# Membrane-fraction proteome of human cortical astrocytes and three glioblastoma invasive-margin cell lines (rows 1–183 of 1101)

A crude membrane fraction, pelleted at 10,000 g after removal of nuclei and debris, was prepared from commercial primary human cortical astrocytes and from three glioblastoma cell lines (GIN8, GIN28, GIN31) isolated from the infiltrative tumour margin. The aim was to find surface proteins present on residual invasive tumour cells but low or not detected on non-malignant astrocytes, as candidate drug targets. The astrocytes are fetal in origin and were cultured in astrocyte medium with low serum, whereas the tumour lines were grown in DMEM with 10% fetal bovine serum.

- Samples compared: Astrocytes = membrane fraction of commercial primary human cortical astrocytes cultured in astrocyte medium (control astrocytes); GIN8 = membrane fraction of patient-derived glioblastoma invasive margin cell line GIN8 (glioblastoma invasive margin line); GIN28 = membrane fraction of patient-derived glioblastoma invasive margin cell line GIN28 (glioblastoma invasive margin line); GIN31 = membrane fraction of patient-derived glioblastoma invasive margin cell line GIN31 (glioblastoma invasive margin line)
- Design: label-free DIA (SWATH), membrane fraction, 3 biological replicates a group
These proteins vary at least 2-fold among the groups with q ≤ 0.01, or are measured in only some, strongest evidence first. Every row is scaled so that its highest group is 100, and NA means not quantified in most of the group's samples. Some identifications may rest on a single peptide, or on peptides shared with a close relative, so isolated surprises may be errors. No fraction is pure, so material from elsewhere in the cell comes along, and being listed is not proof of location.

| gene | description | Astrocytes | GIN8 | GIN28 | GIN31 |
| --- | --- | --- | --- | --- | --- |
| ALPL | Alkaline phosphatase, tissue-nonspecific isozyme | 16 | 2 | 100 | NA |
| COL6A3 | Collagen alpha-3(VI) chain | 4 | 100 | 89 | 3 |
| SLC16A3 | Monocarboxylate transporter 4 | 100 | 93 | 3 | 40 |
| RAC2 | Ras-related C3 botulinum toxin substrate 2 | 5 | 72 | 93 | 100 |
| NT5E | 5'-nucleotidase | 31 | 7 | 12 | 100 |
| ITGA2 | Integrin alpha-2 | 69 | 100 | 17 | 7 |
| SIRPA | Tyrosine-protein phosphatase non-receptor type substrate 1 | 8 | 9 | 12 | 100 |
| OCIAD2 | OCIA domain-containing protein 2 | 100 | 9 | 6 | 12 |
| PODXL | Podocalyxin | NA | 11 | 5 | 100 |
| ROBO1 | Roundabout homolog 1 | 4 | 51 | 100 | 51 |
| MME | Neprilysin | 29 | 27 | 5 | 100 |
| ADGRE5 | Adhesion G protein-coupled receptor E5 | 13 | 52 | 9 | 100 |
| RAB3B | Ras-related protein Rab-3B | 100 | 81 | 7 | 43 |
| FN1 | Fibronectin | 100 | 15 | 23 | 5 |
| HLA-B | HLA class I histocompatibility antigen, B alpha chain | 10 | 100 | 38 | 11 |
| NCAM1 | Neural cell adhesion molecule 1 | 5 | 37 | NA | 100 |
| NHERF1 | Na(+)/H(+) exchange regulatory cofactor NHE-RF1 | 6 | 15 | 8 | 100 |
| C4A | Complement C4-A | 9 | 38 | 28 | 100 |
| SLC14A1 | Urea transporter 1 | 4 | 100 | NA | NA |
| AHNAK2 | Protein AHNAK2 | 13 | 38 | 5 | 100 |
| S100A13 | Protein S100-A13 | 73 | 63 | 8 | 100 |
| SLC39A14 | Metal cation symporter ZIP14 | 9 | 50 | 100 | 50 |
| SLC16A2 | Monocarboxylate transporter 8 | 9 | 100 | 8 | 17 |
| PHGDH | D-3-phosphoglycerate dehydrogenase | 24 | 70 | 100 | 8 |
| ANLN | Anillin | 5 | 37 | 8 | 100 |
| UCHL1 | Ubiquitin carboxyl-terminal hydrolase isozyme L1 | 91 | 68 | 100 | 7 |
| FADS2 | Acyl-CoA 6-desaturase | 100 | 9 | 34 | 38 |
| PRNP | Major prion protein | 11 | 37 | 13 | 100 |
| TUBB2B | Tubulin beta-2B chain | 100 | 6 | 11 | NA |
| AK4 | Adenylate kinase 4, mitochondrial | 9 | 16 | 100 | 15 |
| CCN1 | CCN family member 1 | 13 | 13 | 17 | 100 |
| NIPSNAP1 | Protein NipSnap homolog 1 | 100 | 14 | 36 | 6 |
| RBP1 | Retinol-binding protein 1 | 100 | 63 | 9 | NA |
| TAGLN | Transgelin | 87 | 9 | 13 | 100 |
| LOX | Protein-lysine 6-oxidase | 48 | 7 | 33 | 100 |
| HLA-A | HLA class I histocompatibility antigen, A alpha chain | 14 | 100 | 59 | 28 |
| IGFBP7 | Insulin-like growth factor-binding protein 7 | 68 | 17 | 15 | 100 |
| PVR | Poliovirus receptor | 25 | 12 | 23 | 100 |
| AKAP12 | A-kinase anchor protein 12 | 100 | 15 | 23 | 8 |
| CD58 | Lymphocyte function-associated antigen 3 | 10 | 100 | 67 | 41 |
| ALCAM | CD166 antigen | 16 | 20 | 16 | 100 |
| TGFBI | Transforming growth factor-beta-induced protein ig-h3 | 13 | 100 | 52 | 16 |
| APP | Amyloid-beta precursor protein | 32 | 100 | 15 | 74 |
| FHL2 | Four and a half LIM domains protein 2 | 100 | 50 | 38 | 4 |
| USP39 | Ubiquitin carboxyl-terminal hydrolase 39 | 7 | NA | NA | 100 |
| EDIL3 | EGF-like repeat and discoidin I-like domain-containing protein 3 | 12 | 61 | 49 | 100 |
| APOL2 | Apolipoprotein L2 | 13 | 85 | 100 | 40 |
| CTSZ | Cathepsin Z | 46 | 100 | NA | 10 |
| CD59 | CD59 glycoprotein | 89 | 17 | 37 | 100 |
| B2M | Beta-2-microglobulin | 7 | 100 | 33 | 18 |
| FDXR | NADPH:adrenodoxin oxidoreductase, mitochondrial | 100 | 23 | 15 | 13 |
| IFI35 | Interferon-induced 35 kDa protein | NA | 11 | 100 | NA |
| ITM2B | Integral membrane protein 2B | 9 | 31 | 24 | 100 |
| NHERF2 | Na(+)/H(+) exchange regulatory cofactor NHE-RF2 | 16 | 31 | 45 | 100 |
| TGM2 | Protein-glutamine gamma-glutamyltransferase 2 | 100 | 12 | 15 | 29 |
| PLD3 | 5'-3' exonuclease PLD3 | 100 | 16 | 14 | 30 |
| HLA-H | Putative HLA class I histocompatibility antigen, alpha chain H | 11 | 100 | 22 | 81 |
| JUP | Junction plakoglobin | 100 | 32 | 12 | 41 |
| SDCBP | Syntenin-1 | 17 | 58 | 12 | 100 |
| SLC38A2 | Sodium-coupled neutral amino acid symporter 2 | 22 | 31 | 10 | 100 |
| VASN | Vasorin | NA | 12 | 100 | 28 |
| EPDR1 | Mammalian ependymin-related protein 1 | 13 | 29 | 29 | 100 |
| THBS1 | Thrombospondin-1 | 25 | 80 | 14 | 100 |
| LRRC8A | Volume-regulated anion channel subunit LRRC8A | 90 | 100 | 17 | 50 |
| IGF2BP2 | Insulin-like growth factor 2 mRNA-binding protein 2 | 100 | 40 | 17 | 36 |
| MEST | Mesoderm-specific transcript homolog protein | 51 | 38 | 100 | 18 |
| CSPG4 | Chondroitin sulfate proteoglycan 4 | 16 | 25 | NA | 100 |
| SERPINE1 | Plasminogen activator inhibitor 1 | 100 | 15 | 35 | 62 |
| SERPINE2 | Glia-derived nexin | NA | 100 | 12 | 25 |
| STOM | Stomatin | 74 | 38 | 18 | 100 |
| CRIP2 | Cysteine-rich protein 2 | 67 | 32 | 16 | 100 |
| MOV10 | Helicase MOV-10 | 74 | 39 | 100 | 10 |
| PTTG1IP | Pituitary tumor-transforming gene 1 protein-interacting protein | 11 | 52 | 19 | 100 |
| GSN | Gelsolin | 81 | 100 | 23 | 19 |
| CYBRD1 | Plasma membrane ascorbate-dependent reductase CYBRD1 | 23 | 25 | 18 | 100 |
| AKR1C3 | Aldo-keto reductase family 1 member C3 | NA | 100 | 14 | NA |
| TXNIP | Thioredoxin-interacting protein | 100 | 16 | NA | 16 |
| SEMA7A | Semaphorin-7A | 16 | 15 | 100 | 24 |
| NLN | Neurolysin, mitochondrial | 100 | 44 | 71 | 13 |
| CD63 | CD63 antigen | 46 | 53 | 18 | 100 |
| ALDH4A1 | Delta-1-pyrroline-5-carboxylate dehydrogenase, mitochondrial | 86 | 19 | 35 | 100 |
| NEU1 | Sialidase-1 | 7 | 91 | 27 | 100 |
| PGM1 | Phosphoglucomutase-1 | 21 | 50 | 100 | 35 |
| PYCR1 | Pyrroline-5-carboxylate reductase 1, mitochondrial | 60 | 17 | 100 | 36 |
| ANXA4 | Annexin A4 | 100 | 54 | 20 | 86 |
| CCN2 | CCN family member 2 | 51 | 15 | NA | 100 |
| BAIAP2 | BAR/IMD domain-containing adapter protein 2 | 24 | 100 | 87 | 22 |
| MET | Hepatocyte growth factor receptor | 22 | 24 | 29 | 100 |
| BCAM | Basal cell adhesion molecule | 100 | 20 | 26 | 25 |
| SH3BP4 | SH3 domain-binding protein 4 | 60 | 100 | 49 | 19 |
| SQOR | Sulfide:quinone oxidoreductase, mitochondrial | 17 | 100 | 25 | 61 |
| TMEM106B | Transmembrane protein 106B | 32 | 57 | 19 | 100 |
| PDGFRB | Platelet-derived growth factor receptor beta | 50 | 18 | 100 | 16 |
| ITGA6 | Integrin alpha-6 | 82 | 100 | 30 | 16 |
| NDRG1 | Protein NDRG1 | 18 | 39 | 100 | 13 |
| NTM | Neurotrimin | 100 | 20 | 5 | 42 |
| SEPTIN10 | Septin-10 | 15 | 48 | 67 | 100 |
| LOXL2 | Lysyl oxidase homolog 2 | 20 | 60 | 100 | 19 |
| GUSB | Beta-glucuronidase | 23 | 81 | 16 | 100 |
| COL12A1 | Collagen alpha-1(XII) chain | 38 | 100 | 18 | 51 |
| GPC4 | Glypican-4 | 23 | 13 | 14 | 100 |
| SOD2 | Superoxide dismutase [Mn], mitochondrial | 19 | 64 | 49 | 100 |
| CD9 | CD9 antigen | 19 | 47 | NA | 100 |
| UAP1 | UDP-N-acetylhexosamine pyrophosphorylase | 42 | 32 | 17 | 100 |
| MCAM | Cell surface glycoprotein MUC18 | 100 | 81 | 22 | 30 |
| THY1 | Thy-1 membrane glycoprotein | 19 | 31 | 43 | 100 |
| MXRA8 | Matrix remodeling-associated protein 8 | 23 | 100 | 5 | 79 |
| CD47 | Leukocyte surface antigen CD47 | 24 | 73 | 100 | 39 |
| CDH13 | Cadherin-13 | 50 | 11 | 16 | 100 |
| ANTXR2 | Anthrax toxin receptor 2 | 100 | 54 | 15 | 70 |
| SLC1A5 | Neutral amino acid transporter B(0) | 52 | 44 | 100 | 19 |
| CSTB | Cystatin-B | 29 | 53 | 22 | 100 |
| ALDH2 | Aldehyde dehydrogenase, mitochondrial | 100 | 52 | 41 | 16 |
| FTL | Ferritin light chain | 16 | 16 | 39 | 100 |
| ACAD8 | Isobutyryl-CoA dehydrogenase, mitochondrial | 100 | 11 | 25 | 8 |
| MYDGF | Myeloid-derived growth factor | 23 | 23 | 35 | 100 |
| SLC2A1 | Solute carrier family 2, facilitated glucose transporter member 1 | 39 | 28 | 100 | 18 |
| LMO7 | LIM domain only protein 7 | 29 | 25 | 19 | 100 |
| CYB5A | Cytochrome b5 | 13 | 100 | 11 | 16 |
| LGALS3BP | Galectin-3-binding protein | 27 | 100 | 75 | 17 |
| OSBPL3 | Oxysterol-binding protein-related protein 3 | 15 | 25 | NA | 100 |
| PGD | 6-phosphogluconate dehydrogenase, decarboxylating | 89 | 28 | 100 | 25 |
| COL18A1 | Collagen alpha-1(XVIII) chain | 100 | 36 | NA | 17 |
| DCLK1 | Serine/threonine-protein kinase DCLK1 | 28 | 19 | 100 | 47 |
| UFSP2 | Ufm1-specific protease 2 | 100 | 57 | 8 | 13 |
| SLC44A2 | Choline transporter-like protein 2 | 80 | 40 | 24 | 100 |
| AXL | Tyrosine-protein kinase receptor UFO | 21 | 30 | 24 | 100 |
| RHEB | GTP-binding protein Rheb | 24 | 49 | 28 | 100 |
| LDHA | L-lactate dehydrogenase A chain | 32 | 23 | 100 | 36 |
| GNAI1 | Guanine nucleotide-binding protein G(i) subunit alpha-1 | 63 | 18 | 29 | 100 |
| SLC7A5 | Large neutral amino acids transporter small subunit 1 | 38 | 26 | 100 | 20 |
| ENPP1 | Ectonucleotide pyrophosphatase/phosphodiesterase family member 1 | 35 | 100 | 24 | 87 |
| FSTL1 | Follistatin-related protein 1 | 34 | 21 | 21 | 100 |
| PDLIM5 | PDZ and LIM domain protein 5 | 67 | 76 | 24 | 100 |
| NES | Nestin | 100 | NA | NA | 15 |
| ARL8A | ADP-ribosylation factor-like protein 8A | 59 | 100 | 20 | 85 |
| LAMC1 | Laminin subunit gamma-1 | 49 | 100 | 26 | 25 |
| DHCR7 | 7-dehydrocholesterol reductase | 100 | 22 | 49 | 52 |
| PDE1C | Dual specificity calcium/calmodulin-dependent 3',5'-cyclic nucleotide phosphodiesterase 1C | NA | NA | 15 | 100 |
| RAB32 | Ras-related protein Rab-32 | 37 | 28 | 24 | 100 |
| GPC6 | Glypican-6 | 20 | 20 | 33 | 100 |
| SYPL1 | Synaptophysin-like protein 1 | 24 | 45 | 32 | 100 |
| HMGA1 | High mobility group protein HMG-I/HMG-Y | 100 | 11 | NA | NA |
| INF2 | Inverted formin-2 | 48 | 25 | 15 | 100 |
| FAM162A | Protein FAM162A | 57 | 36 | 100 | 24 |
| TTYH3 | Protein tweety homolog 3 | 95 | 100 | 20 | 96 |
| NPC1 | NPC intracellular cholesterol transporter 1 | 23 | 100 | 24 | 80 |
| DHRS7B | Dehydrogenase/reductase SDR family member 7B | 11 | 100 | 98 | 16 |
| SLC30A1 | Proton-coupled zinc antiporter SLC30A1 | 49 | 100 | 23 | 92 |
| COL6A1 | Collagen alpha-1(VI) chain | 28 | 100 | 40 | 27 |
| F3 | Tissue factor | 17 | 100 | 31 | NA |
| NPM1 | Nucleophosmin | 43 | 27 | 100 | 22 |
| RRAS2 | Ras-related protein R-Ras2 | 28 | 26 | 30 | 100 |
| ERAP1 | Endoplasmic reticulum aminopeptidase 1 | 91 | 100 | 77 | 25 |
| PTPRF | Receptor-type tyrosine-protein phosphatase F | 45 | 77 | 14 | 100 |
| H4C1 | Histone H4 | 100 | 16 | 9 | 10 |
| PTGFRN | Prostaglandin F2 receptor negative regulator | 21 | 100 | 68 | NA |
| H2AZ2 | Histone H2A.V | 100 | 21 | 10 | 22 |
| CAVIN1 | Caveolae-associated protein 1 | 61 | 100 | 22 | 93 |
| MACROH2A1 | Core histone macro-H2A.1 | 100 | 12 | 8 | 17 |
| MPG | DNA-3-methyladenine glycosylase | 100 | NA | 21 | 16 |
| NLRX1 | NLR family member X1 | 100 | 12 | 78 | 16 |
| RRAS | Ras-related protein R-Ras | 51 | 27 | 34 | 100 |
| PPP1R18 | Phostensin | 9 | 69 | 16 | 100 |
| EPHA5 | Ephrin type-A receptor 5 | 15 | 14 | 20 | 100 |
| GTF2I | General transcription factor II-I | 23 | 100 | 42 | 92 |
| COL6A2 | Collagen alpha-2(VI) chain | 28 | 100 | 46 | 28 |
| FLOT2 | Flotillin-2 | 66 | 100 | 24 | 58 |
| GAS6 | Growth arrest-specific protein 6 | NA | 22 | NA | 100 |
| FAM120C | Constitutive coactivator of PPAR-gamma-like protein 2 | 19 | 70 | 39 | 100 |
| SCCPDH | Saccharopine dehydrogenase-like oxidoreductase | 83 | 100 | 23 | 62 |
| DBN1 | Drebrin | 100 | 68 | 90 | 27 |
| H2AC4/H2AC25/H2AC6 | Histone H2A type 1-B/E | 100 | 21 | 8 | 14 |
| PPP1R13L | RelA-associated inhibitor | NA | 18 | NA | 100 |
| SGPP1 | Sphingosine-1-phosphate phosphatase 1 | 50 | 33 | 17 | 100 |
| RFTN1 | Raftlin | 66 | 100 | 76 | 28 |
| FLNB | Filamin-B | 99 | 23 | NA | 100 |
| PDCD1LG2 | Programmed cell death 1 ligand 2 | 29 | 16 | 100 | 53 |
| BCAP29 | B-cell receptor-associated protein 29 | 24 | 56 | 26 | 100 |
| HSPB1 | Heat shock protein beta-1 | 22 | 90 | 46 | 100 |
| GSTM3 | Glutathione S-transferase Mu 3 | 89 | 100 | 69 | 27 |
| STBD1 | Starch-binding domain-containing protein 1 | 49 | 55 | 18 | 100 |
| VCAM1 | Vascular cell adhesion protein 1 | NA | 8 | 100 | NA |

Several proteins, among them RAC2, ROBO1 and LOXL1, are low or not detected in the astrocytes but present in all three tumour lines, while others such as NT5E, SIRPA, podocalyxin and NCAM1 peak in GIN31 alone. This is a crude membrane pellet rather than purified plasma membrane, so cytosolic and some nuclear proteins such as histones are also present, with histones somewhat higher in the astrocyte preparation. The three replicates in each group are repeat cultures of one line, from one patient or one astrocyte source, so they do not capture variation between individuals.